**Proteome of human HEK293 cells with or without TOM70 knockdown, expressing SARS-CoV-2 Orf9b, in glucose medium**

Wild-type HEK293 cells and a TOM70 knockdown line were grown in glucose medium and either mock-transfected or made to express HA-tagged Orf9b, an accessory protein of SARS-CoV-2. TOM70 is a receptor in the mitochondrial outer membrane that imports carrier proteins and also helps relay antiviral interferon signalling. Orf9b binds TOM70 and is thought to dampen that signalling. Whole-cell proteomes were compared across the four conditions.

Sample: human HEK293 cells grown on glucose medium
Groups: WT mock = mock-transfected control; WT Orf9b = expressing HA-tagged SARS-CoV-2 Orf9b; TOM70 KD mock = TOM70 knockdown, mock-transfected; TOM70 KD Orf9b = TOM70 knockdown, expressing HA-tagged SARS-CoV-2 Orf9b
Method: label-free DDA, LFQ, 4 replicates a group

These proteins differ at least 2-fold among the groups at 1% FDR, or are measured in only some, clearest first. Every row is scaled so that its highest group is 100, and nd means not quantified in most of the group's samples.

PTBP2 (Polypyrimidine tract-binding protein 2): WT mock = 24, WT Orf9b = 21, TOM70 KD mock = 100, TOM70 KD Orf9b = 90; MRI1 (Methylthioribose-1-phosphate isomerase): WT mock = 100, WT Orf9b = 81, TOM70 KD mock = 30, TOM70 KD Orf9b = 24; CTH (Cystathionine gamma-lyase): WT mock = 27, WT Orf9b = 39, TOM70 KD mock = 94, TOM70 KD Orf9b = 100; WDR6 (tRNA (34-2'-O)-methyltransferase regulator WDR6): WT mock = 26, WT Orf9b = 21, TOM70 KD mock = 80, TOM70 KD Orf9b = 100; KPNA1 (Importin subunit alpha-5): WT mock = 24, WT Orf9b = 21, TOM70 KD mock = 100, TOM70 KD Orf9b = 100; MACROH2A2 (Core histone macro-H2A.2): WT mock = 100, WT Orf9b = 76, TOM70 KD mock = 31, TOM70 KD Orf9b = 29; PPP2R1B (Serine/threonine-protein phosphatase 2A 65 kDa regulatory subunit A beta isoform): WT mock = 34, WT Orf9b = 32, TOM70 KD mock = 100, TOM70 KD Orf9b = 93; TOMM70 (Mitochondrial import receptor subunit TOM70): WT mock = 79, WT Orf9b = 100, TOM70 KD mock = 24, TOM70 KD Orf9b = 22; HMGB2 (High mobility group protein B2): WT mock = 47, WT Orf9b = 36, TOM70 KD mock = 100, TOM70 KD Orf9b = 91; EIF4EBP1 (Eukaryotic translation initiation factor 4E-binding protein 1): WT mock = 24, WT Orf9b = 80, TOM70 KD mock = 86, TOM70 KD Orf9b = 100; PRKCI (Protein kinase C iota type): WT mock = 21, WT Orf9b = 28, TOM70 KD mock = 100, TOM70 KD Orf9b = 78; GMPPB (Mannose-1-phosphate guanylyltransferase catalytic subunit beta): WT mock = 28, WT Orf9b = 31, TOM70 KD mock = 100, TOM70 KD Orf9b = 87; FAM162A (Protein FAM162A): WT mock = 37, WT Orf9b = 25, TOM70 KD mock = 100, TOM70 KD Orf9b = 92; PLS1 (Plastin-1): WT mock = 100, WT Orf9b = 75, TOM70 KD mock = 25, TOM70 KD Orf9b = 26; MRPL37 (Large ribosomal subunit protein mL37): WT mock = 100, WT Orf9b = 36, TOM70 KD mock = 60, TOM70 KD Orf9b = 28; PSMF1 (Proteasome inhibitor PI31 subunit): WT mock = 83, WT Orf9b = 100, TOM70 KD mock = 50, TOM70 KD Orf9b = 35; METAP2 (Methionine aminopeptidase 2): WT mock = 100, WT Orf9b = 76, TOM70 KD mock = 39, TOM70 KD Orf9b = 43; orf9b-HA: WT mock = nd, WT Orf9b = 100, TOM70 KD mock = nd, TOM70 KD Orf9b = 25; MIX23 (Protein MIX23): WT mock = 31, WT Orf9b = 28, TOM70 KD mock = 100, TOM70 KD Orf9b = 85; MTCH2 (Mitochondrial carrier homolog 2): WT mock = 100, WT Orf9b = 37, TOM70 KD mock = 72, TOM70 KD Orf9b = 34; EIF2A (Eukaryotic translation initiation factor 2A): WT mock = 100, WT Orf9b = 83, TOM70 KD mock = 46, TOM70 KD Orf9b = 41; GMPR2 (GMP reductase 2): WT mock = 100, WT Orf9b = 71, TOM70 KD mock = 31, TOM70 KD Orf9b = 39; ECI2 (Enoyl-CoA delta isomerase 2): WT mock = 85, WT Orf9b = 100, TOM70 KD mock = 45, TOM70 KD Orf9b = 44; SNX5 (Sorting nexin-5): WT mock = 89, WT Orf9b = 100, TOM70 KD mock = 45, TOM70 KD Orf9b = 43; ASNS (Asparagine synthetase [glutamine-hydrolyzing]): WT mock = 45, WT Orf9b = 51, TOM70 KD mock = 85, TOM70 KD Orf9b = 100.
FKBP2 (Peptidyl-prolyl cis-trans isomerase FKBP2): WT mock = 39, WT Orf9b = 49, TOM70 KD mock = 100, TOM70 KD Orf9b = 82; SFXN1 (Sideroflexin-1): WT mock = 100, WT Orf9b = 51, TOM70 KD mock = 91, TOM70 KD Orf9b = 44; GOLGB1 (Golgin subfamily B member 1): WT mock = 29, WT Orf9b = 38, TOM70 KD mock = 100, TOM70 KD Orf9b = 98; CLASP2 (CLIP-associating protein 2): WT mock = 44, WT Orf9b = 29, TOM70 KD mock = 77, TOM70 KD Orf9b = 100; SHMT1 (Serine hydroxymethyltransferase, cytosolic): WT mock = 98, WT Orf9b = 100, TOM70 KD mock = 50, TOM70 KD Orf9b = 41; SEC62 (Translocation protein SEC62): WT mock = 55, WT Orf9b = 37, TOM70 KD mock = 100, TOM70 KD Orf9b = 90; PCNA (Proliferating cell nuclear antigen): WT mock = 91, WT Orf9b = 100, TOM70 KD mock = 64, TOM70 KD Orf9b = 40; ARF4 (ADP-ribosylation factor 4): WT mock = 39, WT Orf9b = 51, TOM70 KD mock = 100, TOM70 KD Orf9b = 85; IGF2BP2 (Insulin-like growth factor 2 mRNA-binding protein 2): WT mock = 84, WT Orf9b = 100, TOM70 KD mock = 46, TOM70 KD Orf9b = 46; SPART (Spartin): WT mock = 100, WT Orf9b = 98, TOM70 KD mock = 46, TOM70 KD Orf9b = 51; GLA (Alpha-galactosidase A): WT mock = 100, WT Orf9b = 98, TOM70 KD mock = 49, TOM70 KD Orf9b = 52; MAVS (Mitochondrial antiviral-signaling protein): WT mock = 83, WT Orf9b = 100, TOM70 KD mock = 69, TOM70 KD Orf9b = 45; ASCC3 (Activating signal cointegrator 1 complex subunit 3): WT mock = 100, WT Orf9b = 81, TOM70 KD mock = 43, TOM70 KD Orf9b = 37; ATAD2 (ATPase family AAA domain-containing protein 2): WT mock = 48, WT Orf9b = 46, TOM70 KD mock = 96, TOM70 KD Orf9b = 100; MRPL3 (Large ribosomal subunit protein uL3m): WT mock = 100, WT Orf9b = 70, TOM70 KD mock = 72, TOM70 KD Orf9b = 41; PRKAR2A (cAMP-dependent protein kinase type II-alpha regulatory subunit): WT mock = 50, WT Orf9b = 59, TOM70 KD mock = 93, TOM70 KD Orf9b = 100; HADHB (Trifunctional enzyme subunit beta, mitochondrial): WT mock = 89, WT Orf9b = 100, TOM70 KD mock = 56, TOM70 KD Orf9b = 50; MRPL19 (Large ribosomal subunit protein bL19m): WT mock = 100, WT Orf9b = 60, TOM70 KD mock = 56, TOM70 KD Orf9b = 41; MANF (Mesencephalic astrocyte-derived neurotrophic factor): WT mock = 35, WT Orf9b = 36, TOM70 KD mock = 100, TOM70 KD Orf9b = 83; SULT1A1/SULT1A2 (Sulfotransferase 1A1): WT mock = 91, WT Orf9b = 100, TOM70 KD mock = 55, TOM70 KD Orf9b = 47; RRBP1 (Ribosome-binding protein 1): WT mock = 100, WT Orf9b = 85, TOM70 KD mock = 53, TOM70 KD Orf9b = 50; PSPH (Phosphoserine phosphatase): WT mock = 37, WT Orf9b = 51, TOM70 KD mock = 100, TOM70 KD Orf9b = 98; CASP3 (Caspase-3): WT mock = 67, WT Orf9b = 45, TOM70 KD mock = 94, TOM70 KD Orf9b = 100; ARHGEF2 (Rho guanine nucleotide exchange factor 2): WT mock = 50, WT Orf9b = 37, TOM70 KD mock = 100, TOM70 KD Orf9b = 81; ADK (Adenosine kinase): WT mock = 86, WT Orf9b = 100, TOM70 KD mock = 48, TOM70 KD Orf9b = 63.
MRPL13 (Large ribosomal subunit protein uL13m): WT mock = 100, WT Orf9b = 57, TOM70 KD mock = 68, TOM70 KD Orf9b = 38; GGH (Gamma-glutamyl hydrolase): WT mock = 70, WT Orf9b = 100, TOM70 KD mock = 46, TOM70 KD Orf9b = 43; ITPK1 (Inositol-tetrakisphosphate 1-kinase): WT mock = 94, WT Orf9b = 100, TOM70 KD mock = 45, TOM70 KD Orf9b = nd; XPNPEP1 (Xaa-Pro aminopeptidase 1): WT mock = 80, WT Orf9b = 100, TOM70 KD mock = 52, TOM70 KD Orf9b = 47; GLUL (Glutamine synthetase): WT mock = 50, WT Orf9b = 57, TOM70 KD mock = 100, TOM70 KD Orf9b = 91; RUFY1 (RUN and FYVE domain-containing protein 1): WT mock = 54, WT Orf9b = 42, TOM70 KD mock = 100, TOM70 KD Orf9b = 97; ADI1 (Acireductone dioxygenase): WT mock = 85, WT Orf9b = 100, TOM70 KD mock = 46, TOM70 KD Orf9b = 45; OAT (Ornithine aminotransferase, mitochondrial): WT mock = 84, WT Orf9b = 100, TOM70 KD mock = 50, TOM70 KD Orf9b = 56; CRABP2 (Cellular retinoic acid-binding protein 2): WT mock = 93, WT Orf9b = 100, TOM70 KD mock = 46, TOM70 KD Orf9b = 59; NSFL1C (NSFL1 cofactor p47): WT mock = 90, WT Orf9b = 100, TOM70 KD mock = 73, TOM70 KD Orf9b = 44; PFKP (ATP-dependent 6-phosphofructokinase, platelet type): WT mock = 95, WT Orf9b = 100, TOM70 KD mock = 46, TOM70 KD Orf9b = 46; RBBP9 (Serine hydrolase RBBP9): WT mock = 85, WT Orf9b = 100, TOM70 KD mock = 46, TOM70 KD Orf9b = 50; EXOSC7 (Exosome complex component RRP42): WT mock = 47, WT Orf9b = 72, TOM70 KD mock = 96, TOM70 KD Orf9b = 100; PDHB (Pyruvate dehydrogenase E1 component subunit beta, mitochondrial): WT mock = 47, WT Orf9b = 58, TOM70 KD mock = 95, TOM70 KD Orf9b = 100; ISYNA1 (Inositol-3-phosphate synthase 1): WT mock = 83, WT Orf9b = 100, TOM70 KD mock = 49, TOM70 KD Orf9b = 48; DPYSL5 (Dihydropyrimidinase-related protein 5): WT mock = 100, WT Orf9b = 88, TOM70 KD mock = 54, TOM70 KD Orf9b = 50; SQSTM1 (Sequestosome-1): WT mock = 50, WT Orf9b = 64, TOM70 KD mock = 100, TOM70 KD Orf9b = 83; ACP1 (Low molecular weight phosphotyrosine protein phosphatase): WT mock = 90, WT Orf9b = 100, TOM70 KD mock = 62, TOM70 KD Orf9b = 48; HADHA (Trifunctional enzyme subunit alpha, mitochondrial): WT mock = 100, WT Orf9b = 87, TOM70 KD mock = 50, TOM70 KD Orf9b = 53.

TOM70 is much lower in both knockdown groups. Orf9b-HA is detected only in the transfected groups and is lower in knockdown cells than in wild-type cells. Several mitochondrial proteins, including MTCH2, SFXN1 and MRPL37, fall with Orf9b expression in both backgrounds, but the knockdown is a separate cell line, so some differences between the two backgrounds (such as PTBP2, CTH and KPNA1) may reflect the line itself rather than the loss of TOM70.